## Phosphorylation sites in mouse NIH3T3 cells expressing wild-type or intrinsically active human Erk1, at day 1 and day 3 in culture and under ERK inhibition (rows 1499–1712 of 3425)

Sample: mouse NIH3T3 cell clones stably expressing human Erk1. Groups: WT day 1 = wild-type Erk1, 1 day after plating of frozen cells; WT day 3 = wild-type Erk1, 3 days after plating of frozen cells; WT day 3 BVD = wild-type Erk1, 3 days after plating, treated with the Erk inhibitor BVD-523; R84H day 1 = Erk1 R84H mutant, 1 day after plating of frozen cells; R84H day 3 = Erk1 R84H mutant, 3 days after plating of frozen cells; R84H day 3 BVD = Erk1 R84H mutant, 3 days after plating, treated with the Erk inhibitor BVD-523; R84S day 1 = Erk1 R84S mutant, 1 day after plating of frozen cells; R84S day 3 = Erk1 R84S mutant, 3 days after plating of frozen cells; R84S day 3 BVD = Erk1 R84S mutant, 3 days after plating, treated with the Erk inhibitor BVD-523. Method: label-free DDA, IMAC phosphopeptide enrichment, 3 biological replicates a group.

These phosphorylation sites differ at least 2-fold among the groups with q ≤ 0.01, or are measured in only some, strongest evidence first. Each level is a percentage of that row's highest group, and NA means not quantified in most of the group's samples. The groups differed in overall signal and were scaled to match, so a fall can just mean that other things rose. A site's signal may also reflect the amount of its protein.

gene_name,site,accession,WT day 1,WT day 3,WT day 3 BVD,R84H day 1,R84H day 3,R84H day 3 BVD,R84S day 1,R84S day 3,R84S day 3 BVD
Bcar3,S378,Q9QZK2,48,100,72,39,22,15,38,60,27
Dtx3l,S9,Q3UIR3,35,50,83,44,68,100,37,55,70
Fas,S220,P25446,79,88,100,52,17,36,46,23,30
Hdgf,S202,P51859,NA,23,76,22,26,100,20,22,98
Prkd1,S243,Q62101,22,43,51,79,100,68,23,81,46
Ranbp2,T1990,Q9ERU9,100,20,NA,75,NA,NA,83,NA,NA
Arhgap22,S397,Q8BL80,32,49,NA,100,58,57,71,60,36
Tacc2,S587,Q9JJG0,76,60,NA,40,27,20,100,NA,18
Ubr4,S362,A2AN08,NA,100,NA,NA,28,NA,31,NA,15
Aup1,S290,P70295,80,30,NA,55,49,NA,100,51,23
Pgm3,S64,Q9CYR6,40,55,75,28,100,97,30,37,66
Irs2,S604,P81122,100,NA,67,44,22,27,56,42,NA
Marcksl1,S104,P28667,86,35,26,100,21,42,94,54,36
Gigyf2,S594,Q6Y7W8,88,100,NA,NA,55,28,68,58,NA
Fam83d,S458,Q9D7I8,100,27,NA,96,33,50,83,35,57
Jup,S182,Q02257,30,79,100,23,55,59,29,73,61
Tcof1,T996,O08784,NA,NA,56,NA,34,36,NA,9,100
Leo1,S272,Q5XJE5,18,NA,NA,NA,73,67,NA,NA,100
Nek3,T477,Q9R0A5,54,55,100,14,87,73,NA,55,84
Gpatch8,S985,A2A6A1,NA,NA,100,22,92,81,NA,34,84
Ankib1,S886,Q6ZPS6,92,90,70,100,46,41,84,45,26
Vipas39,S119,Q8BGQ1,100,86,35,79,53,37,73,66,30
Q3U6N9,S31,Q3U6N9,97,100,49,88,22,24,84,NA,38
Dhx8,S254,A2A4P0,41,59,24,57,15,88,54,51,100
Kifc3,S86,O35231,46,52,NA,100,NA,27,64,62,NA
Map1a,S1580,Q9QYR6,100,48,68,86,44,53,66,35,38
Gas7,S101,Q60780,84,100,46,66,27,24,74,61,17
Dclk1,S334,Q9JLM8,34,60,47,NA,53,100,23,31,51
Tnk1,T248 and/or S255,Q99ML2,100,NA,NA,79,NA,NA,88,NA,23
Hsf1,S326,P38532,83,36,37,65,49,18,NA,100,26
Pdcl3,S65,Q8BVF2,42,52,93,20,97,100,39,82,91
Nr2c2,S19,P49117,85,29,NA,100,NA,NA,94,38,NA
Map3k3,S337,Q61084,100,49,NA,NA,NA,NA,18,14,NA
Ssr3,S105,Q9DCF9,NA,NA,100,36,83,42,23,NA,NA
Marcks,S27,P26645,100,28,28,61,42,40,67,42,41
Steap1,S28,Q9CWR7,61,81,23,100,42,39,70,72,43
Eps8l2,S204,Q99K30,91,65,NA,39,NA,NA,100,83,26
Llgl1,S989,Q80Y17,16,18,47,NA,50,72,20,31,100
Mark2,S616,Q05512,93,NA,NA,100,24,NA,91,42,NA
Kdm2b,S447,Q6P1G2,48,68,74,NA,70,100,25,57,69
Fam53c,S122,Q8BXQ8,82,93,47,100,39,47,96,74,37
Slc4a7,S960,Q8BTY2,99,57,50,100,43,44,95,75,33
Casp7,S16,P97864,100,65,NA,58,30,18,42,38,23
Dennd4c,S1221,A6H8H2,96,49,36,NA,30,30,100,43,38
Golga4,S93,Q91VW5,53,100,25,50,36,24,38,97,24
Gtf2i,S695,Q9ESZ8,76,27,NA,88,NA,41,100,46,30
Sipa1l2,S1461,Q80TE4,100,53,NA,75,NA,NA,76,NA,22
Rtkn,S544,Q8C6B2,100,91,28,78,41,35,87,71,NA
Cavin2,S307,Q63918,78,100,37,78,19,22,95,64,46
Eef2k,S365,O08796,55,100,90,37,36,36,35,52,28
Eif4enif1,S949,Q9EST3,88,100,48,65,28,35,82,59,31
Nhsl3,S842,A2A7S8,15,33,NA,100,NA,NA,31,NA,NA
Rfc1,S535,P35601,100,34,55,76,34,29,68,66,38
Adgra2,S973,Q91ZV8,68,72,NA,100,55,43,78,68,28
Akap9,S3694,Q70FJ1,100,97,42,49,NA,39,62,47,33
Ppp1r12a,S861,Q9DBR7,50,87,NA,100,58,20,88,67,16
Spire2,S445,Q8K1S6,NA,72,NA,71,27,NA,100,74,22
Nav1,S93,Q8CH77,45,65,25,73,57,45,56,100,44
Clasp2,S461,Q8BRT1,59,41,NA,100,NA,NA,60,14,NA
Pnn,S66,O35691,30,53,36,61,41,51,32,100,32
Tor1aip1,S60,Q921T2,100,40,36,52,39,22,74,40,22
Mrc2,S1455,Q64449,26,57,NA,41,NA,15,NA,100,20
Golga2,S789,Q921M4,100,25,35,46,40,32,59,35,36
Dock8,S452,Q8C147,NA,24,20,36,53,46,36,100,39
Hdac4,S265,Q6NZM9,59,57,39,100,27,37,60,31,18
Map3k4,S454,O08648,28,49,NA,27,56,83,26,49,100
Bclaf1,S221,Q8K019,28,47,55,43,100,75,32,52,77
Snrpa1,T180,P57784,100,NA,NA,86,26,NA,93,45,NA
Brip1,S956,Q5SXJ3,100,21,NA,84,24,26,77,56,32
Gphn,S188,Q8BUV3,55,100,54,20,43,17,72,50,51
Hdgfl2,S628,Q3UMU9,34,74,100,33,79,85,31,47,84
Smg9,S32,Q9DB90,67,81,33,100,29,32,79,72,35
Mki67,S125 and/or S128,E9PVX6,84,31,NA,76,NA,NA,100,33,NA
Map4,S901,P27546,86,82,29,100,44,41,88,72,32
Dlg5,S1669,E9Q9R9,NA,100,NA,NA,28,18,NA,71,NA
Gtse1,S139,Q8R080,100,24,NA,97,NA,NA,84,41,NA
Kmt2d,S2231,Q6PDK2,76,70,NA,36,52,26,82,100,25
Rbm10,S738,Q99KG3,22,37,59,24,89,80,28,31,100
Hexim2,S52,Q3TVI4,28,88,90,31,74,82,NA,79,100
Zfp36,S178,P22893,NA,100,52,NA,NA,NA,NA,61,21
Spdl1,S518,Q923A2,NA,NA,NA,100,NA,20,67,50,25
Zzef1,S1515,Q5SSH7,69,NA,92,98,100,100,64,19,86
Gtf2f1,S385,Q3THK3,90,99,NA,NA,25,16,100,89,28
Csnk1a1,T321,Q8BK63,97,26,NA,78,NA,NA,100,21,NA
Pds5a,S1174,Q6A026,100,35,37,82,39,47,86,54,53
Ahctf1,S528,Q8CJF7,69,48,NA,67,41,34,100,67,28
Bag3,S380,Q9JLV1,100,38,37,61,NA,34,28,52,24
Tbc1d5,S563,Q80XQ2,100,94,43,83,31,49,71,44,27
Ubxn1,S200,Q922Y1,95,48,37,83,47,41,100,85,43
Macroh2a1,T178,Q9QZQ8,25,NA,23,100,83,87,47,NA,26
Mff,S129,Q6PCP5,53,100,21,50,30,31,58,86,31
Dpf2,S142,Q61103,36,79,100,37,51,38,31,44,49
Lamtor1,S56,Q9CQ22,100,94,NA,57,50,32,69,99,32
Nipbl,T599,Q6KCD5,67,56,25,100,54,37,86,58,33
Mis18a,S5,Q9CZJ6,86,29,NA,92,43,40,100,38,42
Plpp6,S67,Q9D4F2,94,100,63,73,57,29,85,42,22
Dab2ip,S747,Q3UHC7,NA,NA,36,100,NA,30,86,NA,24
Nufip2,S626,Q5F2E7,73,100,40,68,78,38,97,100,52
Mcm3,S725,P25206,18,34,NA,NA,64,72,39,36,100
Tra2a,T22,Q6PFR5,34,19,NA,NA,NA,NA,NA,NA,100
Cdk1,T14,P11440,83,33,22,76,36,30,100,59,50
Nbea,S1311,Q9EPN1,64,40,NA,NA,20,NA,100,40,16
Sf3b1,S129,Q99NB9,94,78,57,92,29,24,100,89,50
Rptor,S859,Q8K4Q0,100,81,NA,99,20,NA,94,27,NA
Smarca4,S613,Q3TKT4,NA,43,100,17,62,70,NA,45,31
Npm1,S70,Q61937,40,48,77,42,78,100,33,69,87
Rbm15,S674,Q0VBL3,30,46,27,30,100,66,26,31,99
Il16,S583,O54824,24,63,48,40,57,51,33,100,39
Kmt2a,S2152,P55200,56,45,28,100,55,54,92,54,49
Nde1,S326,Q9CZA6,100,NA,NA,NA,NA,19,91,NA,NA
Msh6,S254,P54276,NA,15,40,NA,64,100,NA,22,77
Polr2a,S1920,P08775,66,71,38,87,66,20,100,59,31
Arfip1,S79,G5E8V9,100,24,26,65,NA,NA,71,NA,52
Rere,S600,Q80TZ9,42,25,81,65,97,100,26,39,76
Nasp,S617,Q99MD9,NA,NA,26,45,65,74,40,67,100
Jade1,S704,Q6ZPI0,100,68,37,79,29,36,96,49,34
Ahctf1,S1507,Q8CJF7,85,54,38,88,67,33,100,69,40
Mindy4,S143,Q3UQI9,NA,100,NA,NA,NA,NA,25,84,NA
Tsc22d4,S271,Q9EQN3,65,60,NA,81,32,NA,100,74,NA
Ccar2,S222,Q8VDP4,32,47,52,66,100,86,46,60,99
Ankrd17,S1696,Q99NH0,66,44,22,100,20,19,83,55,17
Tbc1d1,S660,Q60949,97,100,NA,61,60,19,77,73,40
Trmt10a,S313,Q8C1Z8,54,77,100,33,86,87,23,84,97
Hmox1,S242,P14901,100,69,45,70,37,31,48,36,27
Mtf1,S5,Q07243,33,75,96,43,81,89,36,100,84
Ilrun,S215,Q3TT38,94,30,38,94,42,35,100,53,55
Foxk1,S285,P42128,33,31,100,25,83,72,36,38,63
Son,S1973,Q9QX47,10,76,NA,11,50,100,48,34,79
Vcl,T604,Q64727,33,57,100,22,39,41,23,58,63
Glcci1,S136,Q8K3I9,60,34,100,21,46,48,17,28,30
Znf462,S681,B1AWL2,56,36,25,100,61,45,85,92,42
Map1b,S1384,P14873,83,100,58,35,46,45,31,55,64
Ppp2r5a,S41,Q6PD03,41,100,NA,NA,23,26,85,59,20
Knop1,S407,Q9Z2Q2,NA,26,NA,100,NA,NA,NA,NA,19
Bbx,S242,Q8VBW5,NA,NA,NA,NA,51,18,NA,100,19
Usp14,T235,Q9JMA1,100,34,NA,69,25,NA,83,32,38
Gja1,S255,P23242,100,28,NA,66,41,27,98,43,23
Kiaa1671,S205,Q8BRV5,100,82,72,30,33,34,34,46,41
Elf2,S185,Q9JHC9,58,19,16,100,27,42,63,63,52
Kif23,S905,E9Q5G3,70,37,22,84,35,28,100,57,44
Epb41l3,S428,Q9WV92,67,100,38,71,50,26,74,74,33
Aak1,S635,Q3UHJ0,53,64,NA,66,NA,NA,100,30,NA
Chaf1a,T50,Q9QWF0,53,41,NA,68,25,24,100,84,28
Incenp,S147,Q9WU62,100,24,NA,65,28,39,73,29,36
Iws1,S263,Q8C1D8,26,25,40,58,76,100,30,27,81
Hdgfl2,S450,Q3UMU9,100,95,72,67,34,26,70,52,27
Sipa1,S65,P46062,77,42,NA,100,20,70,68,73,34
Lmna,S12,P48678,100,29,29,78,37,48,100,63,63
Nup35,S258,Q8R4R6,86,NA,NA,71,NA,NA,100,25,NA
Clasp1,S1088,Q80TV8,95,97,37,100,41,41,88,78,34
Gtf2f1,S311,Q3THK3,NA,NA,62,NA,100,39,NA,18,55
Arhgef10,S7,Q8C033,78,86,100,36,51,55,30,51,53
Cd248,S754,Q91V98,66,100,82,26,32,32,36,49,39
Mphosph10,S172,Q810V0,NA,NA,10,7,32,14,NA,24,100
Ehbp1l1,T278,Q99MS7,78,44,37,56,35,45,100,37,43
Mki67,S3061,E9PVX6,NA,NA,39,NA,31,38,NA,14,100
Map7d1,S519,A2AJI0,100,30,38,74,38,58,71,46,61
Dync1li1,T513,Q8R1Q8,55,100,40,29,41,24,33,39,34
Pabir1,S144,Q9DB52,100,72,45,100,39,33,88,98,29
Srsf2,S208,Q62093,28,38,79,52,100,99,47,42,91
Cpsf7,T203,Q8BTV2,100,85,48,95,32,46,89,54,42
Pla2g4a,T268,P47713,32,37,73,56,100,78,29,66,80
Rplp1,S104,P47955,33,73,98,16,95,100,61,94,96
Baz1b,S374,Q9Z277,100,23,NA,68,NA,36,79,NA,33
Smg9,S7,Q9DB90,NA,57,NA,81,NA,26,100,57,25
Qser1,S595,A0A338P6K9,79,61,36,100,46,30,94,76,34
Ccdc92,S194,Q8VDN4,NA,54,52,18,100,NA,NA,87,NA
Nckipsd,S260,Q9ESJ4,39,69,100,38,77,87,35,55,79
Nasp,T463,Q99MD9,24,48,68,33,47,69,36,71,100
Numa1,T1982,E9Q7G0,100,47,34,92,37,30,80,52,42
E2f8,S71,Q58FA4,61,35,NA,100,37,29,85,65,38
Braf,S135,P28028,95,90,NA,100,63,32,74,61,28
Stat5a,S779,P42230,36,68,100,19,51,78,NA,75,76
Lmna,S390,P48678,100,35,50,69,58,64,89,73,74
Mapkap1,S510,Q8BKH7,88,70,36,100,24,45,79,81,NA
Mical1,S777,Q8VDP3,53,58,100,22,29,36,27,24,30
Grb14,S364,Q9JLM9,100,22,NA,64,NA,NA,83,42,18
Map1a,S1159 and/or T1162,Q9QYR6,82,100,42,70,70,26,59,39,26
Atxn1l,S282,P0C7T6,100,91,39,68,18,NA,55,42,NA
Hltf,T366,Q6PCN7,99,NA,26,87,NA,NA,100,49,NA
Pacs1,S353,Q8K212,NA,100,62,94,NA,NA,NA,41,21
Sfpq,S33,Q8VIJ6,92,84,NA,100,43,28,84,52,35
Clcc1,S429,Q99LI2,95,100,NA,NA,19,NA,43,NA,NA
Lima1,S735,Q9ERG0,50,45,100,49,39,43,44,32,38
Tor1aip1,S328,Q921T2,100,33,NA,87,22,45,71,42,45
Ttc7a,S648,Q8BGB2,100,93,94,54,43,43,60,39,41
Arhgef2,T795,Q60875,100,NA,NA,43,NA,NA,45,19,NA
Phldb1,S374,Q6PDH0,100,30,NA,96,NA,NA,86,NA,NA
Hmga2,S100,P52927,27,20,25,92,93,100,58,50,71
Prrc2a,S764,Q7TSC1,100,83,NA,99,29,30,NA,71,29
Washc2,S1169,Q6PGL7,NA,NA,NA,NA,11,100,NA,NA,34
Kif11,S442,Q6P9P6,20,21,NA,NA,NA,NA,NA,NA,100
Mllt3,S484,A2AM29,99,55,35,89,56,34,100,63,40
Dis3l2,S864,Q8CI75,50,78,73,52,94,100,31,46,56
Rtn4,S329,Q99P72,NA,NA,NA,100,NA,23,83,NA,22
Nucb1,S456,Q02819,91,90,100,65,28,36,60,45,55
Rpl29,S31,P47915,67,58,NA,100,22,49,68,60,30
Dock1,S1743,Q8BUR4,80,76,NA,100,NA,NA,77,29,NA
Ddx41,S4,Q91VN6,NA,NA,100,NA,NA,NA,NA,NA,19
Twist2,S55,Q9D030,30,30,32,63,100,94,55,79,71
Pja1,S32,O55176,49,NA,31,100,37,32,NA,NA,21
Dab2ip,S995,Q3UHC7,95,39,NA,69,NA,NA,100,52,28
Lnpk,S194,Q7TQ95,100,39,NA,67,NA,28,NA,47,22
Lima1,S360,Q9ERG0,100,60,34,67,36,31,77,42,36
Agap1,S521,Q8BXK8,84,100,77,84,30,47,52,39,24
Mib2,S251,Q8R516,52,69,100,35,67,52,30,62,55
Rab11fip1,S158,Q9D620,71,100,NA,94,NA,NA,73,56,22
Ppp1r12c,S454,Q3UMT1,54,100,NA,61,NA,NA,69,NA,16
Grb14,S20,Q9JLM9,100,NA,NA,76,NA,25,98,49,25
Fam193a,S648,Q8CGI1,100,86,NA,NA,44,24,NA,66,37
Acin1,S989,Q9JIX8,27,55,26,67,35,32,38,100,21
Pikfyve,T477,Q9Z1T6,32,NA,100,NA,NA,NA,24,42,63
Srrm1,S723,Q52KI8,91,100,28,NA,NA,NA,78,94,83
Pdzd8,S968,B9EJ80,NA,NA,NA,19,94,79,NA,NA,100